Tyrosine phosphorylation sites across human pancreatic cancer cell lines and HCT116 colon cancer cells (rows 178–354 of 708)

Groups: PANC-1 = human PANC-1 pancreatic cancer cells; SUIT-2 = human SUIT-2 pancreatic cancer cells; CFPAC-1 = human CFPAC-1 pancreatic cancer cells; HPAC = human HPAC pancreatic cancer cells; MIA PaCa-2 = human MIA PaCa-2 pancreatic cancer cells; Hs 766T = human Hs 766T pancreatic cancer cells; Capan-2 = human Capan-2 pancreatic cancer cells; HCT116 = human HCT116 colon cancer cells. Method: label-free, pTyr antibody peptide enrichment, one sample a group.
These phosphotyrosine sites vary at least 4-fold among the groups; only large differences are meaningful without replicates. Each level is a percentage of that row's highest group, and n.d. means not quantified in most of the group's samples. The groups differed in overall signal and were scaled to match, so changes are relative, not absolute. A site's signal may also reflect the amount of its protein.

Gene	Site	Protein id	Description	PANC-1	SUIT-2	CFPAC-1	HPAC	MIA PaCa-2	Hs 766T	Capan-2	HCT116
DSG2	Y968	Q14126	Desmoglein-2	n.d.	8	44	100	25	56	38	31
MAPK12	Y185	P53778	Mitogen-activated protein kinase 12	25	32	28	30	24	1	2	100
KRT19	Y391	P08727	Keratin, type I cytoskeletal 19	15	7	26	100	n.d.	n.d.	34	41
CAVIN1	Y156	Q6NZI2	Caveolae-associated protein 1	33	17	3	25	100	52	3	9
LSR	Y535	Q86X29	Lipolysis-stimulated lipoprotein receptor	n.d.	n.d.	20	100	n.d.	n.d.	15	2
DCBLD2	Y750	Q96PD2	Discoidin, CUB and LCCL domain-containing protein 2	n.d.	15	34	82	42	16	29	100
RPS27L/RPS27	Y31	Q71UM5	Ribosomal protein eS27-like	100	51	47	31	10	13	22	31
PARD3	Y1080	Q8TEW0	Partitioning defective 3 homolog	18	29	100	42	25	7	95	50
APP	Y757	P05067	Amyloid-beta precursor protein	4	9	24	70	6	100	45	4
EFNB1	Y317	P98172	Ephrin-B1	n.d.	n.d.	3	10	2	100	7	1
DSG2	Y1061	Q14126	Desmoglein-2	n.d.	5	26	100	17	23	10	8
RIPK2	Y381	O43353	Receptor-interacting serine/threonine-protein kinase 2	14	6	3	n.d.	18	13	16	100
EPHA2	Y921	P29317	Ephrin type-A receptor 2	5	28	72	100	4	23	n.d.	2
GRB7	Y107	Q14451	Growth factor receptor-bound protein 7	n.d.	n.d.	100	6	n.d.	n.d.	3	n.d.
HNRNPA1/HNRNPA1L2	Y341	P09651	Heterogeneous nuclear ribonucleoprotein A1	11	13	15	14	16	8	24	100
PKP2	Y166	Q99959	Plakophilin-2	n.d.	9	8	100	n.d.	4	19	3
GPRC5C	Y387	Q9NQ84	G-protein coupled receptor family C group 5 member C	30	9	65	12	n.d.	n.d.	100	n.d.
PKP2	Y10	Q99959	Plakophilin-2	n.d.	12	20	100	16	4	32	n.d.
MAPK11	Y182	Q15759	Mitogen-activated protein kinase 11	100	14	31	19	n.d.	n.d.	n.d.	6
ANXA1	Y39	P04083	Annexin A1	15	21	39	23	63	52	23	100
SHB	Y246	Q15464	SH2 domain-containing adapter protein B	3	10	100	26	5	52	61	n.d.
ANKS1A	Y455	Q92625	Ankyrin repeat and SAM domain-containing protein 1A	62	100	58	21	87	28	54	21
ADAM9	Y769	Q13443	Disintegrin and metalloproteinase domain-containing protein 9	16	45	100	65	33	42	23	22
GAB1	Y242	Q13480	GRB2-associated-binding protein 1	n.d.	13	13	100	n.d.	n.d.	n.d.	n.d.
G6PD	Y401	P11413	Glucose-6-phosphate 1-dehydrogenase	n.d.	13	100	n.d.	5	52	9	25
FYN/YES1	Y213	P06241	Tyrosine-protein kinase Fyn	46	100	n.d.	16	67	23	14	41
SHB	Y297	Q15464	SH2 domain-containing adapter protein B	10	28	97	100	n.d.	66	78	43
CTNND1	Y257	O60716	Catenin delta-1	20	n.d.	43	100	14	38	62	24
TJP2	Y1118	Q9UDY2	Tight junction protein 2	16	13	45	71	100	18	46	1
CTNNA1	Y619	P35221	Catenin alpha-1	9	n.d.	82	19	n.d.	100	24	6
RIN1	Y36	Q13671	Ras and Rab interactor 1	50	48	26	14	83	100	n.d.	51
ERP29	Y66	P30040	Endoplasmic reticulum resident protein 29	100	37	n.d.	n.d.	n.d.	n.d.	10	n.d.
DSC2/DSC3	Y823	Q02487	Desmocollin-2	n.d.	n.d.	35	16	5	100	32	9
AHNAK	Y1469	Q09666	Neuroblast differentiation-associated protein AHNAK	26	25	13	100	49	17	17	n.d.
CTNNA1	Y280	P35221	Catenin alpha-1	28	n.d.	17	29	n.d.	100	47	n.d.
MAPK13	Y182	O15264	Mitogen-activated protein kinase 13	4	n.d.	88	71	16	n.d.	11	100
CDC42BPB	Y1638	Q9Y5S2	Serine/threonine-protein kinase MRCK beta	n.d.	14	n.d.	100	n.d.	n.d.	3	n.d.
SEPTIN2	Y17	Q15019	Septin-2	24	23	12	100	28	21	12	15
ATP8B1	Y1217	O43520	Phospholipid-transporting ATPase IC	64	12	100	54	85	21	14	4
KIRREL1	Y625	Q96J84	Kin of IRRE-like protein 1	10	10	7	6	14	100	25	7
VASP	Y39	P50552	Vasodilator-stimulated phosphoprotein	27	69	19	43	78	100	37	20
CTNND1	Y302	O60716	Catenin delta-1	3	n.d.	16	100	n.d.	n.d.	n.d.	n.d.
EFNB2	Y304	P52799	Ephrin-B2	n.d.	6	3	18	n.d.	100	26	9
PRP4K	Y849	Q13523	Serine/threonine-protein kinase PRP4 homolog	87	16	38	22	100	31	90	74
KIRREL1	Y653	Q96J84	Kin of IRRE-like protein 1	8	13	n.d.	3	19	100	27	n.d.
PHLDB2	Y301	Q86SQ0	Pleckstrin homology-like domain family B member 2	n.d.	10	n.d.	100	32	11	n.d.	12
LIMD1	Y179	Q9UGP4	LIM domain-containing protein 1	n.d.	n.d.	n.d.	n.d.	9	100	n.d.	6
S100A10	Y25	P60903	Protein S100-A10	41	20	100	66	n.d.	25	n.d.	11
ARHGAP12	Y243	Q8IWW6	Rho GTPase-activating protein 12	30	41	68	93	91	23	100	100
MAPK9	Y185	P45984	Mitogen-activated protein kinase 9	60	22	100	17	17	4	3	3
HNRNPA1/HNRNPA1L2	Y347	P09651	Heterogeneous nuclear ribonucleoprotein A1	11	13	9	9	13	7	13	100
LDHB	Y240	P07195	L-lactate dehydrogenase B chain	n.d.	100	19	n.d.	n.d.	n.d.	n.d.	31
BCAR3	Y266	O75815	Breast cancer anti-estrogen resistance protein 3	24	25	3	5	69	100	17	15
MUC1	Y1203	P15941	Mucin-1	n.d.	n.d.	18	100	2	n.d.	50	n.d.
VIM	Y117	P08670	Vimentin	100	64	24	n.d.	10	n.d.	n.d.	n.d.
PKP4	Y1139	Q99569	Plakophilin-4	n.d.	n.d.	n.d.	30	24	n.d.	100	55
PTK2	Y407	Q05397	Focal adhesion kinase 1	100	48	17	9	35	17	16	9
PDLIM5	Y247	Q96HC4	PDZ and LIM domain protein 5	n.d.	n.d.	n.d.	100	7	21	10	46
CTTN	Y421	Q14247	Src substrate cortactin	55	30	9	84	100	40	62	25
RPSA	Y139	P08865	Small ribosomal subunit protein uS2	25	38	n.d.	n.d.	70	n.d.	42	100
PKP2	Y631	Q99959	Plakophilin-2	n.d.	5	100	49	9	5	70	6
GAB1	Y627	Q13480	GRB2-associated-binding protein 1	n.d.	n.d.	39	100	8	5	34	n.d.
SDCBP	Y46	O00560	Syntenin-1	3	14	38	25	56	100	87	14
SLC38A2	Y41	Q96QD8	Sodium-coupled neutral amino acid symporter 2	14	23	18	72	33	100	10	32
ANK3	Y533	Q12955	Ankyrin-3	n.d.	n.d.	4	100	5	n.d.	50	n.d.
NEDD9	Y317	Q14511	Enhancer of filamentation 1	n.d.	n.d.	21	14	100	34	n.d.	n.d.
EFNB2/EFNB1	Y331	P52799	Ephrin-B2	n.d.	n.d.	n.d.	20	7	100	n.d.	4
ABI1	Y198	Q8IZP0	Abl interactor 1	n.d.	10	5	100	n.d.	5	11	43
NEDD9	Y345	Q14511	Enhancer of filamentation 1	n.d.	n.d.	28	10	100	27	n.d.	n.d.
PAG1	Y227	Q9NWQ8	Phosphoprotein associated with glycosphingolipid-enriched microdomains 1	14	4	n.d.	100	19	n.d.	6	44
F11R	Y280	Q9Y624	Junctional adhesion molecule A	25	4	100	78	19	28	59	67
PDCD6IP	Y727	Q8WUM4	Programmed cell death 6-interacting protein	6	n.d.	n.d.	8	n.d.	66	100	n.d.
SLC12A4	Y17	Q9UP95	Solute carrier family 12 member 4	7	37	6	46	11	100	14	17
SND1	Y109	Q7KZF4	Staphylococcal nuclease domain-containing protein 1	27	60	100	25	19	21	26	14
CTNND1	Y335	O60716	Catenin delta-1	n.d.	n.d.	9	100	n.d.	4	9	n.d.
SDC1	Y309	P18827	Syndecan-1	n.d.	n.d.	15	58	n.d.	100	16	6
ERBB3	Y1328	P21860	Receptor tyrosine-protein kinase erbB-3	n.d.	n.d.	35	100	13	n.d.	26	n.d.
JUP	Y480	P14923	Junction plakoglobin	12	6	42	16	n.d.	8	100	47
JAK2	Y570	O60674	Tyrosine-protein kinase JAK2	27	46	4	24	54	43	n.d.	100
CLDN3	Y198	O15551	Claudin-3	n.d.	3	100	63	n.d.	n.d.	75	11
PCDH1	Y897	Q08174	Protocadherin-1	n.d.	6	14	55	7	100	30	3
SDCBP	Y50	O00560	Syntenin-1	7	22	100	60	35	81	64	6
TYK2	Y292	P29597	Non-receptor tyrosine-protein kinase TYK2	100	37	9	15	89	61	49	37
TLN1	Y70	Q9Y490	Talin-1	55	100	30	40	36	22	20	14
CTTN	Y334	Q14247	Src substrate cortactin	26	17	5	100	27	21	21	19
IFNGR1	Y397	P15260	Interferon gamma receptor 1	n.d.	n.d.	n.d.	13	n.d.	100	6	n.d.
EPHA7	Y597	Q15375	Ephrin type-A receptor 7	n.d.	3	n.d.	100	n.d.	n.d.	n.d.	n.d.
VIM	Y38	P08670	Vimentin	100	71	18	n.d.	29	n.d.	n.d.	n.d.
NEDD9	Y106	Q14511	Enhancer of filamentation 1	n.d.	n.d.	12	n.d.	100	n.d.	n.d.	n.d.
TNS2	Y705	Q63HR2	Tensin-2	n.d.	30	n.d.	n.d.	100	11	n.d.	n.d.
PRKCD	Y334	Q05655	Protein kinase C delta type	6	5	100	10	n.d.	2	61	8
CDCP1	Y806	Q9H5V8	CUB domain-containing protein 1	20	n.d.	100	42	n.d.	6	62	n.d.
JAG1	Y1139	P78504	Protein jagged-1	n.d.	n.d.	7	7	n.d.	100	2	1
MST1R	Y1239	Q04912	Macrophage-stimulating protein receptor	n.d.	n.d.	n.d.	100	n.d.	n.d.	3	n.d.
PRKCD	Y630	Q05655	Protein kinase C delta type	12	11	100	6	n.d.	n.d.	27	17
PKP2	Y86	Q99959	Plakophilin-2	n.d.	n.d.	n.d.	100	6	n.d.	31	n.d.
RAPH1	Y1226	Q70E73	Ras-associated and pleckstrin homology domains-containing protein 1	5	n.d.	n.d.	100	32	10	n.d.	4
PTK2	Y5	Q05397	Focal adhesion kinase 1	30	26	n.d.	n.d.	100	25	18	n.d.
MYH9	Y1408	P35579	Myosin-9	100	28	31	27	64	48	11	9
GIT1	Y598	Q9Y2X7	ARF GTPase-activating protein GIT1	27	100	n.d.	n.d.	67	22	n.d.	38
BCAR3	Y42	O75815	Breast cancer anti-estrogen resistance protein 3	37	66	n.d.	23	82	100	19	n.d.
EPS8L1	Y684	Q8TE68	Epidermal growth factor receptor kinase substrate 8-like protein 1	n.d.	n.d.	9	26	n.d.	n.d.	100	n.d.
PLCG1	Y771	P19174	1-phosphatidylinositol 4,5-bisphosphate phosphodiesterase gamma-1	16	28	12	19	50	100	5	18
OSMR	Y837	Q99650	Oncostatin-M-specific receptor subunit beta	11	11	8	44	10	100	18	7
IFNGR1	Y311	P15260	Interferon gamma receptor 1	n.d.	6	n.d.	10	n.d.	100	5	n.d.
KIRREL1	Y745	Q96J84	Kin of IRRE-like protein 1	5	14	6	3	15	100	22	9
MUC1	Y1243	P15941	Mucin-1	n.d.	n.d.	10	61	n.d.	n.d.	100	n.d.
PTPRZ1	Y2179	P23471	Receptor-type tyrosine-protein phosphatase zeta	n.d.	n.d.	n.d.	n.d.	100	77	30	14
SLC20A2	Y354	Q08357	Sodium-dependent phosphate transporter 2	n.d.	8	24	100	6	19	26	n.d.
DYRK3	Y369	O43781	Dual specificity tyrosine-phosphorylation-regulated kinase 3	42	33	30	4	63	100	56	36
RAB13	Y5	P51153	Ras-related protein Rab-13	n.d.	n.d.	n.d.	15	n.d.	n.d.	n.d.	100
ACTN4/ACTN1	Y265	O43707	Alpha-actinin-4	100	33	6	19	58	26	6	2
ZNF185	Y581	O15231	Zinc finger protein 185	n.d.	n.d.	7	100	9	4	7	n.d.
SHANK2	Y989	Q9UPX8	SH3 and multiple ankyrin repeat domains protein 2	n.d.	97	26	39	100	4	5	n.d.
MET	Y1349	P08581	Hepatocyte growth factor receptor	n.d.	7	n.d.	100	28	93	43	n.d.
PTPN11	Y542	Q06124	Tyrosine-protein phosphatase non-receptor type 11	72	25	72	68	28	37	40	100
LSR	Y323	Q86X29	Lipolysis-stimulated lipoprotein receptor	9	n.d.	18	100	n.d.	n.d.	11	n.d.
STAT1	Y701	P42224	Signal transducer and activator of transcription 1-alpha/beta	46	6	n.d.	50	6	80	n.d.	100
KIAA1217	Y244	Q5T5P2	Sickle tail protein homolog	n.d.	n.d.	30	7	n.d.	100	n.d.	n.d.
PARD3B	Y1000	Q8TEW8	Partitioning defective 3 homolog B	n.d.	11	n.d.	5	100	2	35	n.d.
OCLN	Y315	Q16625	Occludin	n.d.	n.d.	5	100	n.d.	n.d.	2	n.d.
HSP90AA1/HSP90AA2P/HSP90AB1/…	Y284	P07900	Heat shock protein HSP 90-alpha	18	26	11	8	23	11	5	100
PLEKHN1	Y580	Q494U1	Pleckstrin homology domain-containing family N member 1	100	53	15	24	17	n.d.	10	13
CYSRT1	Y12	A8MQ03	Cysteine-rich tail protein 1	n.d.	n.d.	9	100	6	n.d.	45	n.d.
VCL	Y692	P18206	Vinculin	58	100	28	17	26	n.d.	11	10
PTK6	Y447	Q13882	Protein-tyrosine kinase 6	12	17	20	100	15	4	n.d.	4
SLC12A2	Y227	P55011	Solute carrier family 12 member 2	n.d.	n.d.	n.d.	100	n.d.	2	1	1
DOCK1	Y1811	Q14185	Dedicator of cytokinesis protein 1	46	53	74	38	100	23	23	88
DYRK1A/DYRK1B	Y321	Q13627	Dual specificity tyrosine-phosphorylation-regulated kinase 1A	100	38	91	12	25	27	55	70
ARHGAP35	Y1105	Q9NRY4	Rho GTPase-activating protein 35	67	28	25	42	78	29	100	23
SON	Y928	P18583	Protein SON	n.d.	n.d.	n.d.	3	3	2	n.d.	100
ACTN1	Y193	P12814	Alpha-actinin-1	14	53	8	n.d.	100	46	n.d.	2
ERBB3	Y1307	P21860	Receptor tyrosine-protein kinase erbB-3	n.d.	n.d.	17	100	4	n.d.	n.d.	n.d.
EPHB2	Y577	P29323	Ephrin type-B receptor 2	7	4	100	n.d.	n.d.	n.d.	n.d.	n.d.
GAB1	Y659	Q13480	GRB2-associated-binding protein 1	n.d.	10	36	100	11	7	45	n.d.
MET	Y1003	P08581	Hepatocyte growth factor receptor	n.d.	26	n.d.	100	4	3	12	n.d.
CRIM1	Y1019	Q9NZV1	Cysteine-rich motor neuron 1 protein	13	16	7	40	100	90	n.d.	n.d.
BCAR1	Y306	P56945	Breast cancer anti-estrogen resistance protein 1	42	55	n.d.	12	62	100	37	n.d.
PIK3R1	Y607	P27986	Phosphatidylinositol 3-kinase regulatory subunit alpha	n.d.	n.d.	n.d.	100	n.d.	18	n.d.	15
SMAGP	Y95	Q0VAQ4	Small cell adhesion glycoprotein	n.d.	100	46	63	52	49	14	63
SRCIN1	Y396	Q9C0H9	SRC kinase signaling inhibitor 1	n.d.	n.d.	7	14	n.d.	n.d.	100	76
DCBLD1	Y589	Q8N8Z6	Discoidin, CUB and LCCL domain-containing protein 1	16	n.d.	n.d.	12	20	10	9	100
FYN/YES1/SRC	Y440	P06241	Tyrosine-protein kinase Fyn	45	100	63	24	n.d.	36	60	77
EPS8	Y491	Q12929	Epidermal growth factor receptor kinase substrate 8	n.d.	n.d.	13	40	n.d.	n.d.	100	n.d.
DSC2/DSC3	Y821	Q02487	Desmocollin-2	n.d.	n.d.	n.d.	6	n.d.	100	12	5
SON	Y956	P18583	Protein SON	16	n.d.	17	5	n.d.	n.d.	9	100
ABI1	Y213	Q8IZP0	Abl interactor 1	n.d.	n.d.	n.d.	93	13	13	7	100
CDK16/CDK17	Y176	Q00536	Cyclin-dependent kinase 16	67	91	32	12	77	45	62	100
APLP2	Y755	Q06481	Amyloid beta precursor like protein 2	8	5	8	3	n.d.	100	55	n.d.
YES1	Y32	P07947	Tyrosine-protein kinase Yes	n.d.	n.d.	23	n.d.	n.d.	53	100	n.d.
PKP4	Y470	Q99569	Plakophilin-4	21	19	8	30	15	58	39	100
CORO1C	Y301	Q9ULV4	Coronin-1C	n.d.	100	76	11	48	33	41	36
TNS3	Y601	Q68CZ2	Tensin-3	59	100	16	34	44	n.d.	14	5
SPTAN1	Y2423	Q13813	Spectrin alpha chain, non-erythrocytic 1	95	100	n.d.	20	37	26	n.d.	n.d.
SRP14	Y27	P37108	Signal recognition particle 14 kDa protein	59	40	100	15	15	12	30	34
LPP	Y273	Q93052	Lipoma-preferred partner	100	64	15	93	45	37	12	n.d.
PKP4	Y1156	Q99569	Plakophilin-4	17	18	5	46	21	75	57	100
RPL35A	Y34	P18077	Large ribosomal subunit protein eL33	40	100	96	21	40	38	27	54
CRIP1	Y12	P50238	Cysteine-rich protein 1	100	n.d.	8	2	16	35	n.d.	15
GAB2	Y293	Q9UQC2	GRB2-associated-binding protein 2	n.d.	19	n.d.	32	54	100	15	n.d.
NCK1	Y105	P16333	SH2/SH3 adapter protein NCK1	54	53	100	58	21	46	11	11
CAPG	Y2	P40121	Macrophage-capping protein	17	n.d.	n.d.	100	n.d.	n.d.	31	n.d.
PARD3B	Y1056	Q8TEW8	Partitioning defective 3 homolog B	n.d.	n.d.	2	n.d.	100	n.d.	n.d.	n.d.
EPHB2/EPHB1	Y596 and/or Y602	P29323	Ephrin type-B receptor 2	28	n.d.	100	24	n.d.	n.d.	9	n.d.
TJP2	Y506	Q9UDY2	Tight junction protein 2	9	n.d.	24	100	11	n.d.	11	13
ARHGAP5	Y1091	Q13017	Rho GTPase-activating protein 5	n.d.	n.d.	100	64	n.d.	n.d.	69	7
LGALS1	Y105	P09382	Galectin-1	100	n.d.	n.d.	31	75	12	7	48
EZR	Y424	P15311	Ezrin	7	16	n.d.	100	7	5	n.d.	14
VSIR	Y265	Q9H7M9	V-type immunoglobulin domain-containing suppressor of T-cell activation	n.d.	n.d.	3	45	11	100	9	n.d.
IL6ST	Y905	P40189	Interleukin-6 receptor subunit beta	50	100	23	32	34	91	20	7
ANTXR2/ANTXR1	Y381	P58335	Anthrax toxin receptor 2	15	30	22	100	13	12	n.d.	4
PEAK1	Y531	Q9H792	Inactive tyrosine-protein kinase PEAK1	30	29	25	10	100	44	58	n.d.
HRH1	Y321	P35367	Histamine H1 receptor	n.d.	n.d.	n.d.	100	n.d.	41	12	3
ACP1	Y132	P24666	Low molecular weight phosphotyrosine protein phosphatase	n.d.	n.d.	21	59	n.d.	n.d.	100	81
ARHGAP5	Y1109	Q13017	Rho GTPase-activating protein 5	n.d.	n.d.	52	38	n.d.	n.d.	100	8
CDH1	Y797	P12830	Cadherin-1	7	n.d.	n.d.	77	n.d.	n.d.	100	n.d.
PYGB	Y197	P11216	Glycogen phosphorylase, brain form	41	24	100	11	19	34	10	7